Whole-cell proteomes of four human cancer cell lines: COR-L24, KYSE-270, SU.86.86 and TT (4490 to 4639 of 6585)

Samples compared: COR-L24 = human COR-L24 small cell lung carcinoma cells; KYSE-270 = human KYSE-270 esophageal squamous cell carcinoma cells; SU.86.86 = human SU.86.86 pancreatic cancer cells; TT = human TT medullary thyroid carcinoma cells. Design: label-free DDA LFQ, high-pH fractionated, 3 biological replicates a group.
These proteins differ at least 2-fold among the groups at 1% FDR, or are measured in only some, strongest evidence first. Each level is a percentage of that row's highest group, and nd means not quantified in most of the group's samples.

SLC20A1 (Sodium-dependent phosphate transporter 1) [Q8WUM9]: COR-L24 = 92, KYSE-270 = 22, SU.86.86 = 100, TT = 33; TAF6 (Transcription initiation factor TFIID subunit 6) [P49848]: COR-L24 = 100, KYSE-270 = 79, SU.86.86 = 48, TT = 38; PRDX6 (Peroxiredoxin-6) [P30041]: COR-L24 = 100, KYSE-270 = 38, SU.86.86 = 46, TT = 77; USP6NL (USP6 N-terminal-like protein) [Q92738]: COR-L24 = 25, KYSE-270 = 100, SU.86.86 = 18, TT = 31; LPP (Lipoma-preferred partner) [Q93052]: COR-L24 = nd, KYSE-270 = 39, SU.86.86 = 46, TT = 100; CACTIN (Splicing factor Cactin) [Q8WUQ7]: COR-L24 = 39, KYSE-270 = 100, SU.86.86 = 74, TT = 33; IFI35 (Interferon-induced 35 kDa protein) [P80217]: COR-L24 = 25, KYSE-270 = 48, SU.86.86 = 100, TT = 28; RIOK1 (Serine/threonine-protein kinase RIO1) [Q9BRS2]: COR-L24 = 100, KYSE-270 = 76, SU.86.86 = 23, TT = 66; CAPZB (F-actin-capping protein subunit beta) [P47756]: COR-L24 = 34, KYSE-270 = 59, SU.86.86 = 100, TT = 73; CHIC2 (Cysteine-rich hydrophobic domain-containing protein 2) [Q9UKJ5]: COR-L24 = 100, KYSE-270 = 41, SU.86.86 = 26, TT = 85; FUCA2 (Plasma alpha-L-fucosidase) [Q9BTY2]: COR-L24 = 36, KYSE-270 = 83, SU.86.86 = 100, TT = 50; ATP1A1 (Sodium/potassium-transporting ATPase subunit alpha-1) [P05023]: COR-L24 = 100, KYSE-270 = 62, SU.86.86 = 70, TT = 48; ZDHHC20 (Palmitoyltransferase ZDHHC20) [Q5W0Z9]: COR-L24 = 32, KYSE-270 = 33, SU.86.86 = 100, TT = 30; TOP2B (DNA topoisomerase 2-beta) [Q02880]: COR-L24 = 57, KYSE-270 = 100, SU.86.86 = 46, TT = 48; PSME4 (Proteasome activator complex subunit 4) [Q14997]: COR-L24 = 100, KYSE-270 = 88, SU.86.86 = 79, TT = 41; MSL1 (Male-specific lethal 1 homolog) [Q68DK7]: COR-L24 = 100, KYSE-270 = 41, SU.86.86 = 27, TT = 53; ZSWIM8 (Zinc finger SWIM domain-containing protein 8) [A7E2V4]: COR-L24 = 100, KYSE-270 = 30, SU.86.86 = nd, TT = 82; RHOBTB3 (Rho-related BTB domain-containing protein 3) [O94955]: COR-L24 = 91, KYSE-270 = 30, SU.86.86 = 100, TT = 58; ADH5 (Alcohol dehydrogenase class-3) [P11766]: COR-L24 = 63, KYSE-270 = 44, SU.86.86 = 70, TT = 100; SLC25A19 (Mitochondrial thiamine pyrophosphate carrier) [Q9HC21]: COR-L24 = 40, KYSE-270 = 100, SU.86.86 = 40, TT = 30; GRID2IP (Delphilin) [A4D2P6]: COR-L24 = 100, KYSE-270 = nd, SU.86.86 = 14, TT = nd; RASSF8 (Ras association domain-containing protein 8) [Q8NHQ8]: COR-L24 = nd, KYSE-270 = 11, SU.86.86 = 100, TT = nd.
KIF20A (Kinesin-like protein KIF20A) [O95235]: COR-L24 = 76, KYSE-270 = 67, SU.86.86 = 100, TT = 32; MSRA (Mitochondrial peptide methionine sulfoxide reductase) [Q9UJ68]: COR-L24 = 45, KYSE-270 = 43, SU.86.86 = 24, TT = 100; TBC1D1 (TBC1 domain family member 1) [Q86TI0]: COR-L24 = 100, KYSE-270 = 11, SU.86.86 = 13, TT = 29; TRIM32 (E3 ubiquitin-protein ligase TRIM32) [Q13049]: COR-L24 = 100, KYSE-270 = 47, SU.86.86 = 62, TT = 29; PPP2R2D (Serine/threonine-protein phosphatase 2A 55 kDa regulatory subunit B delta isoform) [Q66LE6]: COR-L24 = 47, KYSE-270 = 22, SU.86.86 = nd, TT = 100; TPPP3 (Tubulin polymerization-promoting protein family member 3) [Q9BW30]: COR-L24 = 100, KYSE-270 = nd, SU.86.86 = nd, TT = 32; FMR1 (Fragile X messenger ribonucleoprotein 1) [Q06787]: COR-L24 = 100, KYSE-270 = 37, SU.86.86 = 36, TT = 67; DDX5 (Probable ATP-dependent RNA helicase DDX5) [P17844]: COR-L24 = 49, KYSE-270 = 100, SU.86.86 = 72, TT = 45; VPS51 (Vacuolar protein sorting-associated protein 51 homolog) [Q9UID3]: COR-L24 = 100, KYSE-270 = 49, SU.86.86 = 40, TT = 96; DIP2B (Disco-interacting protein 2 homolog B) [Q9P265]: COR-L24 = 93, KYSE-270 = 51, SU.86.86 = 42, TT = 100; TAF4 (Transcription initiation factor TFIID subunit 4) [O00268]: COR-L24 = 67, KYSE-270 = 100, SU.86.86 = 61, TT = 39; FAU (Ubiquitin-like FUBI-ribosomal protein eS30 fusion protein) [P62861]: COR-L24 = 41, KYSE-270 = 69, SU.86.86 = 100, TT = 50; PTOV1 (Prostate tumor-overexpressed gene 1 protein) [Q86YD1]: COR-L24 = 95, KYSE-270 = 17, SU.86.86 = 32, TT = 100; TESK2 (Dual specificity testis-specific protein kinase 2) [Q96S53]: COR-L24 = 100, KYSE-270 = 18, SU.86.86 = nd, TT = 21; GART (Trifunctional purine biosynthetic protein adenosine-3) [P22102]: COR-L24 = 100, KYSE-270 = 65, SU.86.86 = 38, TT = 42; SRSF12 (Serine/arginine-rich splicing factor 12) [Q8WXF0]: COR-L24 = 56, KYSE-270 = 22, SU.86.86 = nd, TT = 100; RAB6B (Ras-related protein Rab-6B) [Q9NRW1]: COR-L24 = 92, KYSE-270 = 54, SU.86.86 = 28, TT = 100; UPF2 (Regulator of nonsense transcripts 2) [Q9HAU5]: COR-L24 = 100, KYSE-270 = 75, SU.86.86 = 37, TT = 55; TFDP2 (Transcription factor Dp-2) [Q14188]: COR-L24 = 12, KYSE-270 = 100, SU.86.86 = nd, TT = nd; TRO (Trophinin) [Q12816]: COR-L24 = 100, KYSE-270 = nd, SU.86.86 = nd, TT = 20; MTG1 (Mitochondrial ribosome-associated GTPase 1) [Q9BT17]: COR-L24 = 37, KYSE-270 = 76, SU.86.86 = 100, TT = 85; ELAC2 (Zinc phosphodiesterase ELAC protein 2) [Q9BQ52]: COR-L24 = 44, KYSE-270 = 98, SU.86.86 = 100, TT = 46.
CNOT6L (CCR4-NOT transcription complex subunit 6-like) [Q96LI5]: COR-L24 = 100, KYSE-270 = 31, SU.86.86 = 27, TT = 57; USP20 (Ubiquitin carboxyl-terminal hydrolase 20) [Q9Y2K6]: COR-L24 = 12, KYSE-270 = 100, SU.86.86 = 16, TT = 75; PTER (N-acetyltaurine hydrolase) [Q96BW5]: COR-L24 = 36, KYSE-270 = 35, SU.86.86 = 47, TT = 100; RTN1 (Reticulon-1) [Q16799]: COR-L24 = 100, KYSE-270 = 62, SU.86.86 = 36, TT = 87; SPTBN2 (Spectrin beta chain, non-erythrocytic 2) [O15020]: COR-L24 = 100, KYSE-270 = 58, SU.86.86 = 55, TT = 49; GRWD1 (Glutamate-rich WD repeat-containing protein 1) [Q9BQ67]: COR-L24 = 52, KYSE-270 = 99, SU.86.86 = 100, TT = 42; PPIE (Peptidyl-prolyl cis-trans isomerase E) [Q9UNP9]: COR-L24 = 100, KYSE-270 = 58, SU.86.86 = 42, TT = 50; RAD51C (DNA repair protein RAD51 homolog 3) [O43502]: COR-L24 = 79, KYSE-270 = 33, SU.86.86 = 100, TT = nd; OGFR (Opioid growth factor receptor) [Q9NZT2]: COR-L24 = 56, KYSE-270 = 100, SU.86.86 = 68, TT = 40; CDK7 (Cyclin-dependent kinase 7) [P50613]: COR-L24 = 38, KYSE-270 = 100, SU.86.86 = 93, TT = 38; PLP2 (Proteolipid protein 2) [Q04941]: COR-L24 = 44, KYSE-270 = 95, SU.86.86 = 100, TT = 37; RAP1GAP (Rap1 GTPase-activating protein 1) [P47736]: COR-L24 = 43, KYSE-270 = 18, SU.86.86 = nd, TT = 100; SP2 (Transcription factor Sp2) [Q02086]: COR-L24 = 100, KYSE-270 = 44, SU.86.86 = 23, TT = 46; NCKAP5L (Nck-associated protein 5-like) [Q9HCH0]: COR-L24 = 20, KYSE-270 = 100, SU.86.86 = nd, TT = nd; CDC25B (M-phase inducer phosphatase 2) [P30305]: COR-L24 = 11, KYSE-270 = 22, SU.86.86 = 100, TT = nd; REPS2 (RalBP1-associated Eps domain-containing protein 2) [Q8NFH8]: COR-L24 = 100, KYSE-270 = 19, SU.86.86 = nd, TT = 62; RAMAC (RNA guanine-N7 methyltransferase activating subunit) [Q9BTL3]: COR-L24 = 36, KYSE-270 = 100, SU.86.86 = 68, TT = 59; PABPN1 (Polyadenylate-binding protein 2) [Q86U42]: COR-L24 = 76, KYSE-270 = 61, SU.86.86 = 100, TT = 35; KIAA0513 (Uncharacterized protein KIAA0513) [O60268]: COR-L24 = 20, KYSE-270 = nd, SU.86.86 = nd, TT = 100; CCAR2 (Cell cycle and apoptosis regulator protein 2) [Q8N163]: COR-L24 = 74, KYSE-270 = 100, SU.86.86 = 70, TT = 43; UBE2I (SUMO-conjugating enzyme UBC9) [P63279]: COR-L24 = 39, KYSE-270 = 48, SU.86.86 = 100, TT = 81; NSRP1 (Nuclear speckle splicing regulatory protein 1) [Q9H0G5]: COR-L24 = 36, KYSE-270 = 100, SU.86.86 = 58, TT = 35.
PTPMT1 (Phosphatidylglycerophosphatase and protein-tyrosine phosphatase 1) [Q8WUK0]: COR-L24 = 32, KYSE-270 = 63, SU.86.86 = 100, TT = 59; ORC2 (Origin recognition complex subunit 2) [Q13416]: COR-L24 = 64, KYSE-270 = 100, SU.86.86 = 75, TT = 36; SNX3 (Sorting nexin-3) [O60493]: COR-L24 = 100, KYSE-270 = 43, SU.86.86 = 49, TT = 55; PRSS23 (Serine protease 23) [O95084]: COR-L24 = 21, KYSE-270 = 100, SU.86.86 = 46, TT = nd; PITPNB (Phosphatidylinositol transfer protein beta isoform) [P48739]: COR-L24 = 100, KYSE-270 = 43, SU.86.86 = 48, TT = 49; MAFG (Transcription factor MafG) [O15525]: COR-L24 = 54, KYSE-270 = 60, SU.86.86 = 100, TT = 22; CSE1L (Exportin-2) [P55060]: COR-L24 = 100, KYSE-270 = 54, SU.86.86 = 48, TT = 42; GDPD1 (Lysophospholipase D GDPD1) [Q8N9F7]: COR-L24 = 80, KYSE-270 = 35, SU.86.86 = nd, TT = 100; LARS1 (Leucine--tRNA ligase, cytoplasmic) [Q9P2J5]: COR-L24 = 100, KYSE-270 = 46, SU.86.86 = 50, TT = 73; CD151 (CD151 antigen) [P48509]: COR-L24 = 32, KYSE-270 = 45, SU.86.86 = 100, TT = 61; ODR4 (Protein odr-4 homolog) [Q5SWX8]: COR-L24 = 38, KYSE-270 = 51, SU.86.86 = 100, TT = 44; COMMD9 (COMM domain-containing protein 9) [Q9P000]: COR-L24 = 100, KYSE-270 = 38, SU.86.86 = 23, TT = 69; GTF2B (Transcription initiation factor IIB) [Q00403]: COR-L24 = 45, KYSE-270 = 100, SU.86.86 = 60, TT = 26; IFRD1 (Interferon-related developmental regulator 1) [O00458]: COR-L24 = nd, KYSE-270 = nd, SU.86.86 = 100, TT = 14; OGFOD1 (Prolyl 3-hydroxylase OGFOD1) [Q8N543]: COR-L24 = 48, KYSE-270 = 83, SU.86.86 = 100, TT = 28; TMEM106B (Transmembrane protein 106B) [Q9NUM4]: COR-L24 = 73, KYSE-270 = 37, SU.86.86 = 100, TT = 66; AKAP9 (A-kinase anchor protein 9) [Q99996]: COR-L24 = 43, KYSE-270 = 42, SU.86.86 = 62, TT = 100; CTDP1 (RNA polymerase II subunit A C-terminal domain phosphatase) [Q9Y5B0]: COR-L24 = 84, KYSE-270 = 59, SU.86.86 = 33, TT = 100; NCAPD2 (Condensin complex subunit 1) [Q15021]: COR-L24 = 100, KYSE-270 = 95, SU.86.86 = 46, TT = 40; ZNF622 (Cytoplasmic 60S subunit biogenesis factor ZNF622) [Q969S3]: COR-L24 = 40, KYSE-270 = 100, SU.86.86 = 65, TT = 35; PRPF8 (Pre-mRNA-processing-splicing factor 8) [Q6P2Q9]: COR-L24 = 53, KYSE-270 = 100, SU.86.86 = 82, TT = 49; PSPC1 (Paraspeckle component 1) [Q8WXF1]: COR-L24 = 40, KYSE-270 = 83, SU.86.86 = 100, TT = 88.
PACSIN3 (Protein kinase C and casein kinase substrate in neurons protein 3) [Q9UKS6]: COR-L24 = 34, KYSE-270 = 100, SU.86.86 = 61, TT = nd; MARS2 (Methionine--tRNA ligase, mitochondrial) [Q96GW9]: COR-L24 = 25, KYSE-270 = 96, SU.86.86 = 100, TT = 84; TMEM184B (Transmembrane protein 184B) [Q9Y519]: COR-L24 = 100, KYSE-270 = nd, SU.86.86 = 28, TT = nd; BLOC1S5 (Biogenesis of lysosome-related organelles complex 1 subunit 5) [Q8TDH9]: COR-L24 = 48, KYSE-270 = 23, SU.86.86 = nd, TT = 100; OTUB2 (Ubiquitin thioesterase OTUB2) [Q96DC9]: COR-L24 = 100, KYSE-270 = 43, SU.86.86 = 24, TT = nd; CD46 (Membrane cofactor protein) [P15529]: COR-L24 = 39, KYSE-270 = 86, SU.86.86 = 100, TT = 47; HDDC2 (5'-deoxynucleotidase HDDC2) [Q7Z4H3]: COR-L24 = 100, KYSE-270 = 34, SU.86.86 = 29, TT = 42; OCC1 (Overexpressed in colon carcinoma 1 protein) [Q8TAD7]: COR-L24 = 27, KYSE-270 = 33, SU.86.86 = 100, TT = 24; RIC8A (Chaperone Ric-8A) [Q9NPQ8]: COR-L24 = 73, KYSE-270 = 100, SU.86.86 = 37, TT = 75; HASPIN (Serine/threonine-protein kinase haspin) [Q8TF76]: COR-L24 = 36, KYSE-270 = 100, SU.86.86 = 82, TT = 16; FNTA (Protein farnesyltransferase/geranylgeranyltransferase type-1 subunit alpha) [P49354]: COR-L24 = 100, KYSE-270 = 51, SU.86.86 = 33, TT = 41; ATP13A1 (Endoplasmic reticulum transmembrane helix translocase) [Q9HD20]: COR-L24 = 44, KYSE-270 = 51, SU.86.86 = 37, TT = 100; MRFAP1 (MORF4 family-associated protein 1) [Q9Y605]: COR-L24 = 37, KYSE-270 = 100, SU.86.86 = 82, TT = 53; TRMT10A (tRNA methyltransferase 10 homolog A) [Q8TBZ6]: COR-L24 = nd, KYSE-270 = 35, SU.86.86 = 100, TT = 23; ANKRD40 (Ankyrin repeat domain-containing protein 40) [Q6AI12]: COR-L24 = 32, KYSE-270 = 24, SU.86.86 = 100, TT = 31; GTSE1 (G2 and S phase-expressed protein 1) [Q9NYZ3]: COR-L24 = 100, KYSE-270 = 22, SU.86.86 = 77, TT = nd; TMT1B (Thiol S-methyltransferase TMT1B) [Q6UX53]: COR-L24 = 48, KYSE-270 = 33, SU.86.86 = 26, TT = 100; RBBP4 (Histone-binding protein RBBP4) [Q09028]: COR-L24 = 100, KYSE-270 = 54, SU.86.86 = 46, TT = 53; BANF1 (Barrier-to-autointegration factor) [O75531]: COR-L24 = 100, KYSE-270 = 46, SU.86.86 = 30, TT = 37; PTPN12 (Tyrosine-protein phosphatase non-receptor type 12) [Q05209]: COR-L24 = 91, KYSE-270 = 31, SU.86.86 = 100, TT = 44; RAB31 (Ras-related protein Rab-31) [Q13636]: COR-L24 = nd, KYSE-270 = 33, SU.86.86 = 100, TT = nd; ECHS1 (Enoyl-CoA hydratase, mitochondrial) [P30084]: COR-L24 = 44, KYSE-270 = 92, SU.86.86 = 54, TT = 100.
TRIP4 (Activating signal cointegrator 1) [Q15650]: COR-L24 = 38, KYSE-270 = 53, SU.86.86 = 100, TT = 56; NMD3 (60S ribosomal export protein NMD3) [Q96D46]: COR-L24 = 38, KYSE-270 = 100, SU.86.86 = 63, TT = 62; AHR (Aryl hydrocarbon receptor) [P35869]: COR-L24 = nd, KYSE-270 = 29, SU.86.86 = 100, TT = nd; ZC3H18 (Zinc finger CCCH domain-containing protein 18) [Q86VM9]: COR-L24 = 38, KYSE-270 = 100, SU.86.86 = 84, TT = 73; ORMDL3 (ORM1-like protein 3) [Q8N138]: COR-L24 = 31, KYSE-270 = 100, SU.86.86 = 72, TT = 78; MED16 (Mediator of RNA polymerase II transcription subunit 16) [Q9Y2X0]: COR-L24 = 64, KYSE-270 = 100, SU.86.86 = 44, TT = 31; FBXO9 (F-box only protein 9) [Q9UK97]: COR-L24 = 14, KYSE-270 = nd, SU.86.86 = nd, TT = 100; REPIN1 (DNA-binding protein REPIN1) [Q9BWE0]: COR-L24 = 31, KYSE-270 = 82, SU.86.86 = 100, TT = 87; CBS (Cystathionine beta-synthase) [P35520]: COR-L24 = 100, KYSE-270 = 51, SU.86.86 = 41, TT = nd; AKAP8L (A-kinase anchor protein 8-like) [Q9ULX6]: COR-L24 = 100, KYSE-270 = 92, SU.86.86 = 63, TT = 39; CLK4 (Dual specificity protein kinase CLK4) [Q9HAZ1]: COR-L24 = nd, KYSE-270 = 100, SU.86.86 = 27, TT = nd; BRSK2 (Serine/threonine-protein kinase BRSK2) [Q8IWQ3]: COR-L24 = 100, KYSE-270 = nd, SU.86.86 = nd, TT = 21; EXOC3 (Exocyst complex component 3) [O60645]: COR-L24 = 54, KYSE-270 = 54, SU.86.86 = 36, TT = 100; SNRNP200 (U5 small nuclear ribonucleoprotein 200 kDa helicase) [O75643]: COR-L24 = 64, KYSE-270 = 100, SU.86.86 = 71, TT = 45; CLK3 (Dual specificity protein kinase CLK3) [P49761]: COR-L24 = 20, KYSE-270 = 34, SU.86.86 = 100, TT = 22; SRP14 (Signal recognition particle 14 kDa protein) [P37108]: COR-L24 = 48, KYSE-270 = 47, SU.86.86 = 38, TT = 100; WNT5A (Protein Wnt-5a) [P41221]: COR-L24 = 17, KYSE-270 = 100, SU.86.86 = nd, TT = nd; TMOD3 (Tropomodulin-3) [Q9NYL9]: COR-L24 = 52, KYSE-270 = 72, SU.86.86 = 100, TT = 44; ANXA5 (Annexin A5) [P08758]: COR-L24 = 100, KYSE-270 = 44, SU.86.86 = 100, TT = 84; NCKAP1 (Nck-associated protein 1) [Q9Y2A7]: COR-L24 = 89, KYSE-270 = 44, SU.86.86 = 69, TT = 100; AZI2 (5-azacytidine-induced protein 2) [Q9H6S1]: COR-L24 = 100, KYSE-270 = 22, SU.86.86 = 58, TT = 35; PALS2 (Protein PALS2) [Q9NZW5]: COR-L24 = 51, KYSE-270 = 100, SU.86.86 = 68, TT = 42.
FBXO11 (F-box only protein 11) [Q86XK2]: COR-L24 = 18, KYSE-270 = 73, SU.86.86 = 100, TT = 71; RECQL4 (ATP-dependent DNA helicase Q4) [O94761]: COR-L24 = nd, KYSE-270 = 23, SU.86.86 = 100, TT = nd; ADD3 (Gamma-adducin) [Q9UEY8]: COR-L24 = 40, KYSE-270 = 100, SU.86.86 = 58, TT = 90; DCTN6 (Dynactin subunit 6) [O00399]: COR-L24 = 100, KYSE-270 = 32, SU.86.86 = 28, TT = 59; MCM3 (DNA replication licensing factor MCM3) [P25205]: COR-L24 = 72, KYSE-270 = 100, SU.86.86 = 71, TT = 46; STAT1 (Signal transducer and activator of transcription 1-alpha/beta) [P42224]: COR-L24 = 91, KYSE-270 = 45, SU.86.86 = 100, TT = 89; TSC2 (Tuberin) [P49815]: COR-L24 = 100, KYSE-270 = 13, SU.86.86 = 17, TT = 39; MTCH2 (Mitochondrial carrier homolog 2) [Q9Y6C9]: COR-L24 = 39, KYSE-270 = 61, SU.86.86 = 100, TT = 55; PRKAG2 (5'-AMP-activated protein kinase subunit gamma-2) [Q9UGJ0]: COR-L24 = 98, KYSE-270 = 21, SU.86.86 = 100, TT = 82; SRBD1 (S1 RNA-binding domain-containing protein 1) [Q8N5C6]: COR-L24 = 42, KYSE-270 = 63, SU.86.86 = 100, TT = 46; ARMC10 (Armadillo repeat-containing protein 10) [Q8N2F6]: COR-L24 = 91, KYSE-270 = 29, SU.86.86 = 100, TT = 82; CEP85 (Centrosomal protein of 85 kDa) [Q6P2H3]: COR-L24 = 100, KYSE-270 = 60, SU.86.86 = 80, TT = 24; SUPV3L1 (ATP-dependent RNA helicase SUPV3L1, mitochondrial) [Q8IYB8]: COR-L24 = 48, KYSE-270 = 100, SU.86.86 = 44, TT = 39; ATP11A (Phospholipid-transporting ATPase IH) [P98196]: COR-L24 = 48, KYSE-270 = 37, SU.86.86 = 100, TT = 41; ILK (Scaffold protein ILK) [Q13418]: COR-L24 = 31, KYSE-270 = 69, SU.86.86 = 100, TT = 68; PPFIA1 (Liprin-alpha-1) [Q13136]: COR-L24 = 100, KYSE-270 = 35, SU.86.86 = 59, TT = 94; SF3B1 (Splicing factor 3B subunit 1) [O75533]: COR-L24 = 50, KYSE-270 = 100, SU.86.86 = 97, TT = 49; RTKN (Rhotekin) [Q9BST9]: COR-L24 = 40, KYSE-270 = 100, SU.86.86 = 45, TT = 34.